Left ventricular proteome of rats with supravalvar aortic stenosis, with and without aerobic exercise training

Wistar rats had either a supravalvar aortic stenosis, which imposes chronic pressure overload on the left ventricle, or a sham operation. Half of each group then ran on a treadmill at moderate intensity five times a week for 16 weeks, while the rest stayed sedentary. Left ventricular tissue was analysed by label-free LC-MS/MS. Pressure overload drives ventricular hypertrophy and, over time, a shift in the heart's fuel use from fatty acid oxidation towards glycolysis.

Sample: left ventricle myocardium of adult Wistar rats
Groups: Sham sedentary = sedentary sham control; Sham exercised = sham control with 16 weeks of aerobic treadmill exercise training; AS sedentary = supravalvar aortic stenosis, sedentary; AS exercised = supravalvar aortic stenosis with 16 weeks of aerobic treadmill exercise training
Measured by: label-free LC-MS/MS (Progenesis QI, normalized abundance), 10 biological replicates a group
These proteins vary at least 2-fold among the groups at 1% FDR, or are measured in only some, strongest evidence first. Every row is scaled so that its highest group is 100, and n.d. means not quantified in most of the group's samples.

gene	protein_name	Sham sedentary	Sham exercised	AS sedentary	AS exercised
Stx6	Syntaxin-6	14	7	100	48
Tgm2	Protein-glutamine gamma-glutamyltransferase 2	8	4	100	87
Fhl1	Four and a half LIM domains protein 1	29	27	100	86
Maoa	Amine oxidase [flavin-containing] A	36	28	100	60
Acot2	Acyl-coenzyme A thioesterase 2, mitochondrial	100	94	41	61
Hspb6	Heat shock protein beta-6	44	54	87	100
Pgam1	Phosphoglycerate mutase 1	44	43	100	83
Hadhb	Trifunctional enzyme subunit beta, mitochondrial	100	87	43	57
Oxct1	Succinyl-CoA:3-ketoacid coenzyme A transferase 1, mitochondrial	49	55	100	84
Myo1b	Unconventional myosin-Ib	82	100	16	26
Pgm1	Phosphoglucomutase-1	47	66	100	98
Slc25a4	ADP/ATP translocase 1	100	92	47	56
Pfn1	Profilin-1	50	48	100	82
Vim	Vimentin	33	37	100	65
Prdx6	Peroxiredoxin-6	38	44	100	63
Hadha	Trifunctional enzyme subunit alpha, mitochondrial	100	84	48	48
Sod1	Superoxide dismutase [Cu-Zn]	46	50	100	82

The sedentary stenosis group peaks for the glycolytic enzymes phosphoglycerate mutase 1 and phosphoglucomutase-1, the antioxidants peroxiredoxin-6 and Cu-Zn superoxide dismutase, vimentin and FHL1. Both subunits of the mitochondrial trifunctional enzyme for beta-oxidation, Acot2 and ADP/ATP translocase 1 are highest in the sham groups and about half as high in the stenosis groups. The exercised stenosis group mostly sits between the sedentary stenosis and sham groups; higher vimentin may partly reflect more fibroblasts in the remodelled ventricle.